== Protein abundance across bovine preimplantation stages: 4–6 cell, 8–12 cell and blastocyst embryos ==

Pools of grade-1 bovine embryos were collected at the 4–6 cell, 8–12 cell and blastocyst stages and analysed whole by label-free mass spectrometry. The embryos come from one series of a study comparing embryos conceived in superovulated cows with embryos fertilised and cultured in protein-free synthetic oviduct fluid, but which of the two origins this series represents is not recorded. In cattle, the embryonic genome becomes active between the 8- and 16-cell stages, so cleavage-stage embryos rely largely on proteins stored in the oocyte, while blastocysts have formed a trophectoderm epithelium and an inner cell mass.

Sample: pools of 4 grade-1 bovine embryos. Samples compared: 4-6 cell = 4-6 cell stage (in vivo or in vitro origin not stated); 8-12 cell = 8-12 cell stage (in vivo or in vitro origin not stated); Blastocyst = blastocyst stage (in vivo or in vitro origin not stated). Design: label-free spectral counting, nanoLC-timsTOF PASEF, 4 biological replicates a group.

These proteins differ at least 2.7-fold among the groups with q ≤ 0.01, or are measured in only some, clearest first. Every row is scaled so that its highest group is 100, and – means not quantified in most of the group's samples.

Symbol	Protein name	4-6 cell	8-12 cell	Blastocyst
KRT8	Keratin, type II cytoskeletal 8	–	<1	100
KRT18	Keratin 18	2	3	100
FLNB	Filamin B	3	5	100
FN1	Fibronectin	3	4	100
NHERF1	Na(+)/H(+) exchange regulatory cofactor NHE-RF1	6	3	100
SPTBN1	Spectrin beta chain	100	55	4
PTBP1	Polypyrimidine tract-binding protein 1	3	5	100
SND1	Staphylococcal nuclease domain-containing protein 1	–	4	100
DHX9	ATP-dependent RNA helicase A	4	5	100
MYH9	Myosin heavy chain 9	12	16	100
CLIP1	CAP-Gly domain containing linker protein 1	5	–	100
AKAP12	A-kinase anchoring protein 12	8	7	100
FASN	3-hydroxyacyl-[acyl-carrier-protein] dehydratase	4	–	100
HNRNPK	Heterogeneous nuclear ribonucleoprotein K	8	22	100
LMNB1	Lamin B1	4	11	100
CKB	Creatine kinase B-type	10	6	100
ANXA1	Annexin A1	5	–	100
HNRNPM	Heterogeneous nuclear ribonucleoprotein M	5	5	100
UGGT2	UDP-glucose glycoprotein glucosyltransferase 2	99	100	9
CGN	Cingulin	6	–	100
EFTUD2	116 kDa U5 small nuclear ribonucleoprotein component	6	–	100
DDX17	RNA helicase	–	5	100
DSP	Desmoplakin	12	4	100
HNRNPH1	Heterogeneous nuclear ribonucleoprotein H1	4	–	100
TACC3	TACC3 protein	100	100	10
PABPC1	Polyadenylate-binding protein 1	7	5	100
HNRNPL	Heterogeneous nuclear ribonucleoprotein L	13	6	100
RRBP1	Ribosome binding protein 1	11	12	100
EIF4A3	Eukaryotic initiation factor 4A-III	7	8	100
NUMA1	Nuclear mitotic apparatus protein 1	11	8	100
EEF2	Elongation factor 2	9	16	100
LETM1	Mitochondrial proton/calcium exchanger protein	7	16	100
HNRPC	Heterogeneous nuclear ribonucleoprotein C (C1/C2)	16	9	100
EIF3E	Eukaryotic translation initiation factor 3 subunit E	8	9	100
ORM1	Alpha-1-acid glycoprotein	69	100	9
LMNA	Lamin A/C	12	21	100
HK2	Hexokinase	10	21	100
LRPAP1	LDL receptor related protein associated protein 1	11	12	100
HDLBP	High density lipoprotein binding protein	11	5	100
ANXA2	Annexin A2	9	9	100
PC	Pyruvate carboxylase, mitochondrial	8	11	100
SF3B1	Splicing factor 3b subunit 1	24	10	100
MACF1	Microtubule actin crosslinking factor 1	–	10	100
PLIN3	Perilipin	10	28	100
ACSL5	Acyl-CoA synthetase long-chain family member 5	82	100	14
LGALS3	Galectin	25	17	100
SERPINA3-2/SERPINA3-1	Serpin A3-2	78	100	7
YBX1	Y-box-binding protein 1	15	19	100
TJP1	Tight junction protein 1	12	14	100
SFPQ	Splicing factor proline and glutamine rich	8	17	100
ACTN1	Alpha-actinin-1	12	20	100
CPNE3	CPNE3 protein	11	–	100
SLC2A3	Solute carrier family 2, facilitated glucose transporter member 3	13	26	100
SPTAN1	Spectrin alpha, non-erythrocytic 1	100	63	13
EIF3L	Eukaryotic translation initiation factor 3 subunit L	14	15	100
MCM4	DNA helicase	15	14	100
AFDN	Afadin, adherens junction formation factor	13	15	100
COCH	Cochlin	100	98	15
HNRNPA1	Heterogeneous nuclear ribonucleoprotein A1	12	18	100
KPNA7	Importin subunit alpha-8	100	81	19
p97bcnt2	Bucentaur-2	100	61	17
SSB	Lupus La protein homolog	11	24	100
EIF3A	Eukaryotic translation initiation factor 3 subunit A	12	16	100
RPS3	Small ribosomal subunit protein uS3	21	24	100
RPS2	Small ribosomal subunit protein uS5	25	16	100
SYNCRIP	Synaptotagmin binding cytoplasmic RNA interacting protein	12	22	100
NPM2	Nucleophosmin/nucleoplasmin 2	100	88	16
HNRNPA2B1	Heterogeneous nuclear ribonucleoproteins A2/B1	8	13	100
LOC515333	ATP binding cassette subfamily C member 4	17	13	100
PALM3	Paralemmin 3	100	64	12
RPS4	Small ribosomal subunit protein eS4	12	20	100
NACA	Nascent polypeptide-associated complex subunit alpha	17	17	100
JUP	Junction plakoglobin	23	11	100
H2AC20	Histone H2A type 2-C	22	28	100
RPS17	40S ribosomal protein S17	16	12	100
ANXA6	Annexin A6	28	26	100
POR	NADPH--cytochrome P450 reductase	100	81	22
MCM3	DNA replication licensing factor MCM3	14	31	100
ACTN4	Alpha-actinin-4	22	36	100
PIWIL3	PIWIL3	100	84	12
G3BP1	Ras GTPase-activating protein-binding protein 1	17	14	100
BAIAP2	BAR/IMD domain-containing adapter protein 2	10	–	100
AP2A2	AP-2 complex subunit alpha-2	100	45	20
MESD	LRP chaperone MESD	100	65	22
H1-3/H1-2	Histone H1.3	17	47	100
ATAD3	ATPase family AAA domain-containing protein 3	14	25	100
HNRNPU	Heterogeneous nuclear ribonucleoprotein U	23	15	100
MYO5B	Myosin VB	100	100	32
RIF1	Replication timing regulatory factor 1	16	16	100
CDK5	Cyclin-dependent kinase 5	90	100	28
HNRNPD	Heterogeneous nuclear ribonucleoprotein D	18	29	100
RPL3	Large ribosomal subunit protein uL3	28	19	100
CFDP2	Craniofacial development protein 2	19	17	100
EIF3B	Eukaryotic translation initiation factor 3 subunit B	16	16	100
HNRNPH3	Heterogeneous nuclear ribonucleoprotein H3	21	24	100
RPSA	Small ribosomal subunit protein uS2	18	34	100
DYNC1LI1	Dynein light intermediate chain	100	68	20
EIF2S2	Eukaryotic translation initiation factor 2 subunit 2	25	27	100
G3N0Q3	CULLIN_2 domain-containing protein	48	100	19
CAP1	Adenylyl cyclase-associated protein 1	20	26	100
TLN2	Talin 2	100	68	14
RPS24	Small ribosomal subunit protein eS24	19	20	100
CKAP4	Cytoskeleton associated protein 4	32	27	100
RPS6	Small ribosomal subunit protein eS6	19	23	100
DDX6	RNA helicase	100	74	27
HSPA4L	Heat shock protein family A (Hsp70) member 4 like	96	100	29
CKAP5	Cytoskeleton associated protein 5	100	95	35
PLEC	Plectin	21	27	100
RPS8	Small ribosomal subunit protein eS8	28	32	100
RPS3A	Small ribosomal subunit protein eS1	20	19	100
SMC4	Structural maintenance of chromosomes protein	22	16	100
GOLGB1	Golgin B1	54	30	100
RPL10A	Large ribosomal subunit protein uL1	19	21	100
CDH1	Cadherin-1	25	32	100
SNRNP200	Small nuclear ribonucleoprotein U5 subunit 200	–	17	100
MCM6	DNA replication licensing factor MCM6	25	17	100
GLUD1	Glutamate dehydrogenase 1, mitochondrial	24	22	100
SERPINA3-7	Serpin A3-7	66	100	23
CARS1	Cysteinyl-tRNA synthetase	26	36	100
ITPR1	Inositol 1,4,5-trisphosphate receptor type 1	100	84	23
RPL6	Large ribosomal subunit protein eL6	33	26	100
HMOX2	Heme oxygenase (biliverdin-producing)	100	82	24
RPL4	Large ribosomal subunit protein uL4	29	31	100
ATP2A2	Calcium-transporting ATPase	31	26	100
QARS1	Glutamine--tRNA ligase	25	27	100
CALU	Calumenin	100	82	35
P4HA1	Prolyl 4-hydroxylase subunit alpha-1	93	100	25
RPL7	Large ribosomal subunit protein uL30	27	38	100
AGT	Angiotensinogen	54	100	23
SEPTIN7	Septin-7	22	40	100
LIG1	DNA ligase	100	100	34
CLIC1	Chloride intracellular channel protein 1	39	28	100
LAMTOR5	Ragulator complex protein LAMTOR5	100	98	29
NDC1	Nucleoporin NDC1	94	100	27
ESYT1	Extended synaptotagmin 1	95	100	37
PARP1	Poly [ADP-ribose] polymerase	35	34	100
DYNLL1	Dynein light chain 1, cytoplasmic	53	100	29
RPL7A	Large ribosomal subunit protein eL8	34	26	100
RAB21	Ras-related protein Rab-21	83	100	31
MYO1C	Unconventional myosin-Ic	32	37	100
SEC22B	SEC22 homolog B, vesicle trafficking protein	100	85	31
EIF3C	Eukaryotic translation initiation factor 3 subunit C	30	34	100
RPL17	Large ribosomal subunit protein uL22	50	28	100
LOC112445649	Histone H4	32	59	100
RBMX	RNA-binding motif protein, X chromosome	–	26	100
RPL23	Large ribosomal subunit protein uL14	34	40	100
GCAT	2-amino-3-ketobutyrate coenzyme A ligase, mitochondrial	100	79	37
CS	Citrate synthase, mitochondrial	36	44	100
COBLL1	Cobl domain-containing protein	36	28	100
GNAI2	G protein subunit alpha i2	–	32	100
UGGT1	UDP-glucose glycoprotein glucosyltransferase 1	46	33	100
NCL	Nucleolin	37	44	100
CLGN	Calmegin	100	80	32
PDIA5	Protein disulfide-isomerase A5	93	100	36
TPD52L2	TPD52 like 2	100	96	37
PARK7	Parkinson disease protein 7 homolog	100	90	36

Keratins 8 and 18, the intermediate filaments of the trophectoderm epithelium, peak sharply in blastocysts, as do many RNA-binding and translation proteins such as hnRNPs, PABPC1, EEF2 and EIF3A, which fits protein synthesis rising after genome activation. A smaller set, including spectrin beta, TACC3 and UGGT2, is highest at cleavage stages and falls by the blastocyst, as expected for stores inherited from the oocyte. Because the origin of these embryos is not stated, note that embryos developed in the reproductive tract also take up proteins from oviduct fluid.